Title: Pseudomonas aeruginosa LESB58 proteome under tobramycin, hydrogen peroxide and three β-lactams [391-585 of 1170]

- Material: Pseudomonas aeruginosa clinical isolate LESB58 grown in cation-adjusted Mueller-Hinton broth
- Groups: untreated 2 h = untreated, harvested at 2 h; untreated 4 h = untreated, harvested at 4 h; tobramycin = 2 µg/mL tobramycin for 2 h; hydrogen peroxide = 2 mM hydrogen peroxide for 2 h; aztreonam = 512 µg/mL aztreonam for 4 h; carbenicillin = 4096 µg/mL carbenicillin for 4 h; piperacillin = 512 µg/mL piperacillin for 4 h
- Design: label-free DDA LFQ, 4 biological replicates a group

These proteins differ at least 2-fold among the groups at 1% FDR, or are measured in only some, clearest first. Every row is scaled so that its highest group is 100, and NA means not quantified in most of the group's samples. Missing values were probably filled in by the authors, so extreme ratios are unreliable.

gene	accession	protein	untreated 2 h	untreated 4 h	tobramycin	hydrogen peroxide	aztreonam	carbenicillin	piperacillin
PA4362	Q9HW39	Saccharopine dehydrogenase NADP binding domain-containing protein	20	12	23	100	7	24	18
PA3972	Q9HX44	Probable acyl-CoA dehydrogenase	45	39	58	100	42	32	44
gbuA	Q9I3S3	Guanidinobutyrase	45	45	70	100	50	34	50
PA3459	Q9HYE7	asparagine synthase (glutamine-hydrolyzing)	30	28	31	100	25	51	25
adhA	Q9HTD9	alcohol dehydrogenase	67	57	77	100	45	40	42
PA1667	Q9I358	Type VI secretion system baseplate subunit TssK	12	36	6	14	83	51	100
qor	P43903	Quinone oxidoreductase	58	55	67	100	49	33	46
ftsL	Q9HVZ6	Cell division protein FtsL	36	29	21	10	75	100	18
PA3794	Q9HXK3	Uncharacterized protein	21	36	19	21	46	100	49
phhC	P43336	Aromatic-amino-acid aminotransferase	65	77	65	100	69	37	71
phzA2/phzA1	Q9I2J9	Phenazine biosynthesis protein PhzA2	13	75	10	45	100	31	84
PA5006	Q9HUF9	Serine/threonine protein kinase	26	23	21	12	30	100	23
PA1570	Q9I3E7	Probable transcriptional regulator	19	43	11	100	27	4	29
hldD	Q9HYQ8	ADP-L-glycero-D-manno-heptose-6-epimerase	20	88	21	9	100	23	39
PA0925	Q9I532	DUF306 domain-containing protein	18	20	27	14	23	100	33
PA0156	Q9I6X6	Probable Resistance-Nodulation-Cell Division (RND) efflux membrane fusion protein	24	21	18	21	27	100	28
bioA	Q9I693	Adenosylmethionine-8-amino-7-oxononanoate aminotransferase	100	87	96	65	76	38	72
PA3728	Q9HXR4	AAA family ATPase	27	26	23	16	30	100	31
PA2533	Q9I0V1	Probable sodium:alanine symporter	38	65	37	23	84	100	93
ptrB	G3XDA6	Repressor, PtrB	19	8	14	100	16	12	8
PA3529	Q9HY81	Thioredoxin peroxidase	85	76	98	100	76	42	83
kefB	Q9I4D1	Glutathione-regulated potassium-efflux system protein KefB	14	12	21	7	22	100	18
PA4778	Q9HV30	Uncharacterized HTH-type transcriptional regulator PA4778	87	83	90	81	98	30	100
PA2668	Q9I0H0	Uncharacterized protein	22	37	26	100	12	14	23
PA3827	Q9HXH5	LPS export ABC transporter permease LptG	20	19	19	13	20	100	19
mliC	Q9I574	Membrane-bound lysozyme inhibitor of C-type lysozyme	54	39	55	52	42	100	46
PA1171	Q9I4G6	Probable transglycolase	65	96	45	100	19	45	20
pilH	P43501	Protein PilH	67	81	68	100	68	32	57
tolQ	P50598	Tol-Pal system protein TolQ	39	34	45	46	43	100	46
PA5245	Q9HTU9	Glyoxalase	65	69	63	100	63	39	56
PA1809	Q9I2T5	Inner membrane ABC transporter permease protein YejB	4	6	9	30	30	100	27
mexG	Q9HWH6	DoxX family protein	49	22	60	100	21	63	28
PA0746	Q9I5I3	Cyclohexane-1-carbonyl-CoA dehydrogenase	52	82	61	95	84	33	100
PA1517	Q9I3J6	NodB homology domain-containing protein	28	78	35	25	100	31	96
lolA	Q9I0M4	Outer-membrane lipoprotein carrier protein	55	79	53	100	36	33	30
liuA	Q9I296	Isovaleryl-CoA dehydrogenase, mitochondrial	46	81	59	73	95	38	100
PA4061	Q9HWW7	Thioredoxin	74	75	100	69	80	47	81
lnt	Q9ZI86	Apolipoprotein N-acyltransferase	50	50	54	39	60	100	62
gbt	Q9HZC6	Glycine betaine transmethylase	36	81	16	23	100	67	93
PA0041	Q9I791	Probable hemagglutinin	15	18	14	20	7	100	12
PA3327	Q9HYR8	Probable non-ribosomal peptide synthetase	19	40	7	7	48	58	100
mrcA	Q07806	Penicillin-binding protein 1A	46	39	47	57	41	100	41
PA2883	Q9HZW4	DUF2897 family protein	32	15	24	33	21	100	11
tonB	Q51368	Protein TonB	31	26	27	40	22	100	34
PA0157	Q9I6X5	Probable Resistance-Nodulation-Cell Division (RND) efflux membrane fusion protein	25	24	23	39	27	100	32
hflK	Q9HUM2	Protein HflK	47	48	51	46	50	100	56
atpB	Q9HT14	ATP synthase subunit a	49	52	50	37	63	100	62
UPI000188FBF0	UPI000188FBF0		38	31	40	31	42	100	40
bamE	O68562	Outer membrane protein assembly factor BamE	69	63	56	34	67	100	73
lpdV	Q9I1L9	Dihydrolipoyl dehydrogenase	63	62	77	100	61	41	65
ftnA	Q9HWF9	Bacterial ferritin	69	67	75	100	67	41	62
PA3785	Q9HXL0	Copper chaperone PCu(A)C	56	36	41	100	7	9	5
ackA	Q9I5A4	Acetate kinase	56	61	68	100	64	31	60
PA1808	Q9I2T6	Probable permease of ABC transporter	15	17	16	15	15	100	17
gcd	Q9I1I5	Glucose dehydrogenase	40	25	52	100	28	91	26
PA5441	Q9HTC5	Outer membrane assembly lipoprotein YfiO	42	69	28	58	66	100	53
rsmG	Q9HT10	Ribosomal RNA small subunit methyltransferase G	53	52	45	100	71	8	57
PA3335	Q9HYR0	Class I SAM-dependent methyltransferase	10	39	13	13	68	51	100
piuC	Q9HVQ7	PKHD-type hydroxylase PiuC	44	29	43	100	38	19	51
betA	Q9HTJ2	Oxygen-dependent choline dehydrogenase	47	44	49	100	26	75	36
PA4502	Q9HVR9	Probable binding protein component of ABC transporter	24	100	24	65	8	28	8
pqsB	Q9I4X2	2-heptyl-4(1H)-quinolone synthase subunit PqsB	30	87	24	24	100	69	87
atoB	Q9I2A8	Acetyl-CoA acetyltransferase	70	74	96	100	80	41	88
PA4455	Q9HVW2	Intermembrane phospholipid transport system permease protein MlaE	42	41	38	32	49	100	49
PA4015	Q9HX12	MaoC-like domain-containing protein	59	60	57	100	52	36	52
metF	Q9I687	Methylenetetrahydrofolate reductase	60	71	60	85	88	35	100
PA1767	Q9I2X2	Inactive transglutaminase fused to 7 transmembrane helices	44	43	45	45	44	100	47
PA1513	Q9I3K0	Urate oxidase N-terminal domain-containing protein	11	38	47	7	39	100	40
PA0781	Q9I5F7	TonB-dependent receptor	12	100	13	34	10	100	19
PA4223	Q9HWG6	Probable ATP-binding component of ABC transporter	31	40	13	10	49	100	50
fabG	O54438	3-oxoacyl-[acyl-carrier-protein] reductase FabG	100	86	90	65	80	40	79
PA1170	Q9I4G7	TerC family protein	80	21	100	12	28	53	56
cioA	G3XCW8	Cyanide insensitive terminal oxidase	29	38	39	100	18	57	20
PA3661	Q9HXX8	Lipoprotein	13	10	11	11	8	100	16
pppA	Q9I757	PppA	11	21	9	11	18	100	29
aroQ	Q9HU05	Monofunctional chorismate mutase	29	100	18	19	9	11	7
PA3766	Q9HXM9	Probable aromatic amino acid transporter	54	24	61	30	34	100	36
UPI000188FE9D	UPI000188FE9D		93	66	100	55	73	36	82
PA1288	Q9I456	Probable outer membrane protein	53	67	48	47	77	100	85
PA4533	Q9HVP4	FAD/FMN-containing dehydrogenase	46	36	33	100	29	24	14
PA2018	G3XCW2	Efflux pump membrane transporter	43	43	44	44	48	100	52
PA2537	Q9I0U7	Probable acyltransferase	32	29	28	30	30	100	34
waaC	Q9HUF5	Lipopolysaccharide heptosyltransferase 1	68	18	14	6	7	100	12
PA1766	Q9I2X3	ATP-grasp domain-containing protein	39	39	37	43	40	100	48
pscP	Q9I332	Translocation protein in type III secretion	67	85	29	13	100	36	85
mreC	Q9HVU1	Cell shape-determining protein MreC	35	31	30	29	39	100	45
sdhB	Q9I3D4	Succinate dehydrogenase iron-sulfur subunit	47	53	47	45	58	100	64
PA2634	Q9I0K4	Isocitrate lyase	66	62	78	100	67	42	69
PA2728	Q9I0B4	Uncharacterized protein	34	29	26	7	29	100	36
hmgA	Q9X4G0	Homogentisate 1,2-dioxygenase	59	70	69	100	65	39	65
pqsL	Q9HWJ1	Probable FAD-dependent monooxygenase	30	58	19	8	85	56	100
glcB	Q9I636	Malate synthase G	86	98	83	82	100	46	98
ppgL	Q9HWH7	Periplasmic gluconolactonase, PpgL	57	69	32	100	26	56	20
PA4506	Q9HVR5	ABC-type dipeptide transporter	26	58	30	38	100	69	87
aspC	P72173	Aspartate aminotransferase	92	97	82	100	99	40	96
rmlC	Q9HU21	dTDP-4-dehydrorhamnose 3,5-epimerase	48	48	45	100	49	32	43
PA3199	Q9HZ41	YrdC-like domain-containing protein	43	42	44	100	49	22	47
rtcB	Q9HVK1		26	45	15	79	51	100	56
htpX	Q9I013	Protease HtpX	58	48	56	40	50	100	56
deaD	Q9I003	ATP-dependent RNA helicase DeaD	44	35	42	100	40	39	40
PA0856	Q9I585	DUF2059 domain-containing protein	62	73	49	100	18	49	21
fusB	Q9I244	Elongation factor G 2	39	35	48	100	31	48	30
tse3	Q9HYC5	Peptidoglycan muramidase Tse3	15	7	13	16	10	100	16
lptC	Q9HVV8	Lipopolysaccharide export system protein LptC	45	33	39	39	35	100	39
fabV	Q9HZP8	Enoyl-[acyl-carrier-protein] reductase [NADH]	100	89	91	81	81	39	70
PA5305	Q9HTP9	DUF1318 domain-containing protein	52	59	54	100	45	29	46
oprH	G3XD11	PhoP/Q and low Mg2+ inducible outer membrane protein H1	40	35	36	39	49	100	45
PA3352	Q9HYP4	Flagellar protein FlgN	52	83	34	14	100	34	77
mltG	Q9HZN7	Endolytic murein transglycosylase	25	24	32	27	31	100	26
csrA	O69078	Translational regulator CsrA	76	15	53	100	19	36	11
PA3649	Q9HXY3	Putative zinc metalloprotease PA3649	43	33	57	19	22	100	32
PA0853	Q9I588	Probable oxidoreductase	27	37	33	41	45	100	48
PA4336	Q9HW65	DJ-1/PfpI domain-containing protein	62	72	59	89	100	36	91
PA0461	Q9I657	Phospholipid/glycerol acyltransferase domain-containing protein	25	12	25	40	10	100	17
cmaX	Q9ZIH2	Divalent cation transporter CmaX	37	22	31	20	18	100	18
aceE	Q59637	Pyruvate dehydrogenase E1 component	59	46	71	100	53	37	55
PA0794	Q9I5E4	aconitate hydratase	60	89	61	54	100	45	94
mexA	P52477	Multidrug resistance protein MexA	43	39	49	58	45	100	49
PA2805	Q9I038	Chromosome partitioning protein ParA	62	71	73	100	73	33	63
atpF	Q9HT16	ATP synthase subunit b	50	52	57	42	56	100	64
PA2858	Q9HZY6	ABC3 transporter permease C-terminal domain-containing protein	26	27	32	37	33	100	31
PA0460	Q9I658	DUF2780 domain-containing protein	70	79	86	100	38	83	36
gcvT2	Q9I140	aminomethyltransferase	52	48	63	100	37	44	46
speD	Q9I5R7	S-adenosylmethionine decarboxylase proenzyme	90	82	59	45	100	37	86
PA2176	Q9I1T9	NAD-dependent epimerase	35	28	34	100	9	41	34
PA3848	Q9HXF8	C4-dicarboxylate ABC transporter substrate-binding protein	44	42	53	51	47	100	49
PA2529	Q9I0V4	TldD/PmbA family protein	55	56	55	100	56	31	63
tolR	P50599	Tol-Pal system protein TolR	52	43	51	39	42	100	45
fabY	Q9HU15	Beta-ketoacyl-[acyl-carrier-protein] synthase FabY	89	87	95	76	96	41	100
PA3891	Q9HXC2	Quaternary amine transport ATP-binding protein	36	29	41	20	26	100	30
gap	P27726	Glyceraldehyde-3-phosphate dehydrogenase	60	81	66	58	92	42	100
lpxO2	Q9I522	Lipopolysaccharide biosynthetic protein LpxO2	47	36	65	19	43	100	65
ibpA	Q9HZ98	Heat-shock protein IbpA	47	38	90	100	49	51	53
PA5445	Q9HTC2	Probable coenzyme A transferase	100	50	90	66	47	42	41
dhcA	Q9I2B0	3-oxoadipate CoA-transferase	61	73	86	100	78	39	83
PA3856	Q9HXF0	SnoaL-like domain-containing protein	21	13	36	28	11	100	20
gatA	Q9HVT8	Glutamyl-tRNA(Gln) amidotransferase subunit A	84	89	78	88	95	45	100
phzF1	O69754	Trans-2,3-dihydro-3-hydroxyanthranilate isomerase	30	65	13	45	100	26	94
PA5285	Q9HTR9	Transcriptional regulator SutA RNAP-binding domain-containing protein	71	82	67	100	98	42	92
fpr	Q9HYK7	Ferredoxin--NADP reductase	63	82	52	100	69	39	64
motB	Q9HUL2	Chemotaxis protein MotB	51	53	55	38	58	100	61
cmpX	G3XCV6		67	52	69	47	51	100	53
PA1068	Q9I4Q6	Probable heat shock protein (Hsp90 family)	25	25	26	20	27	100	33
pchA	Q51508	Salicylate biosynthesis isochorismate synthase	35	33	8	16	61	21	100
ccoP1	Q9I3G5	Cbb3-type cytochrome c oxidase subunit	39	42	36	50	48	100	50
nirM	P00099	Cytochrome c-551	67	33	86	100	6	11	8
glnK	Q9HTR6	Nitrogen regulatory protein P-II 2	62	63	62	100	55	36	51
pilG	P46384	Protein PilG	94	99	87	100	95	38	97
tal	Q9I047	Transaldolase	58	59	64	100	61	37	59
PA1623	Q9I399	Glutathione S-transferase	63	81	72	100	73	43	65
ccoN1	Q9I3G3	cytochrome-c oxidase	69	51	39	27	39	100	48
quiP	Q9I4U2	Acyl-homoserine lactone acylase QuiP	36	34	33	31	46	100	48
PA2973	Q9HZN1	Probable peptidase	53	53	52	47	58	100	59
PA1041	Q9I4T3	Probable outer membrane protein	60	45	68	100	36	81	38
PA5037	Q9HUD4	SPOR domain-containing protein	37	35	42	46	43	100	45
fabA	O33877	3-hydroxydecanoyl-[acyl-carrier-protein] dehydratase	100	91	100	77	82	37	75
PA4454	Q9HVW3	Mce/MlaD domain-containing protein	36	35	42	36	50	100	48
PA1832	Q9I2R3	Probable protease	42	41	46	39	46	100	49
xcpT	Q00514	Type II secretion system core protein G	55	44	60	71	53	100	52
PA2184	Q9I1T1	Uncharacterized protein	25	32	26	100	10	37	10
ohrR	Q9HZZ4	OhrR	30	32	31	100	21	13	26
surA	Q9I5U3	Chaperone SurA	63	72	47	100	39	32	31
pykA	Q9HW72	Pyruvate kinase	89	89	92	64	98	50	100
PA1466	Q9I3P6	Glutathione S-transferase	21	6	28	100	20	8	35
PA3602	Q9HY24	Glutamate synthase domain-containing protein	49	55	45	42	59	100	61
cmk	Q9HZ70	Cytidylate kinase	65	100	46	56	70	26	51
PA5317	Q9HTN7	Probable binding protein component of ABC dipeptide transporter	45	68	22	100	14	59	12
fecA	Q9HXB2	Fe(III) dicitrate transport protein FecA	34	32	41	100	24	53	37
trxA	Q9X2T1	Thioredoxin	63	80	59	100	51	39	45
pchB	Q51507	Isochorismate pyruvate lyase	44	59	38	100	48	28	45
pcrD	Q9I327	Type III secretory apparatus protein PcrD	72	68	32	14	100	75	87
PA1830	Q9I2R5	SCP2 domain-containing protein	54	59	55	100	46	36	40
UPI0003D65A88	UPI0003D65A88		76	60	100	82	78	35	74
braF	P21629	High-affinity branched-chain amino acid transport ATP-binding protein BraF	42	69	58	19	74	100	80
PA4639	Q9HVF2	Lipoprotein	43	43	50	54	49	100	53
cspA	P95459	Major cold shock protein CspA	56	46	45	100	36	41	36
PA0399	Q9I6A1	Cysteine synthase B	82	80	84	100	84	43	88
PA3289	Q9HYV4	3-isopropylmalate dehydratase	40	19	51	100	29	18	33
yidC	Q9HT06	Membrane protein insertase YidC	50	48	51	46	57	100	56
fabH	Q9HYR2	Beta-ketoacyl-[acyl-carrier-protein] synthase III	32	60	9	14	74	40	100
PA3958	Q9HX58	Endonuclease/exonuclease/phosphatase domain-containing protein	29	30	38	38	34	100	41
PA5504	Q9HT69	D-methionine ABC transporter membrane protein	18	43	19	18	69	100	11
PA5507	Q9HT66	Isochorismatase-like domain-containing protein	69	80	74	51	96	48	100
estA	O33407	Esterase EstA	44	47	52	87	57	100	61
PA1571	Q9I3E6	Multifunctional fatty acid oxidation complex subunit alpha	76	95	89	87	100	20	99
PA2452	Q9I130	Enterochelin esterase N-terminal domain-containing protein	15	10	11	100	9	8	7
nqrA	Q9HZK6	Na(+)-translocating NADH-quinone reductase subunit A	53	57	52	44	68	100	68
PA5314	Q9HTP0	(S)-ureidoglycine aminohydrolase cupin domain-containing protein	12	21	12	100	16	14	7
PA0167	Q9I6W5	Probable transcriptional regulator	31	25	40	100	33	14	19
PA3801	Q9HXJ6	Ancillary SecYEG translocon subunit	48	52	51	46	63	100	66
PA2813	Q9I030	Glutathione S-transferase GstB	54	60	48	100	51	37	58
PA2776	Q9I067	FAD dependent oxidoreductase domain-containing protein	79	42	100	96	41	71	42
PA5333	Q9HTM4	DUF4870 domain-containing protein	39	33	38	42	49	100	48
mexE	Q9I0Y9	Resistance-Nodulation-Cell Division (RND) multidrug efflux membrane fusion protein MexE	30	45	28	35	65	100	65
PA0553	Q9I5Y3	Uncharacterized protein	28	20	40	48	23	100	22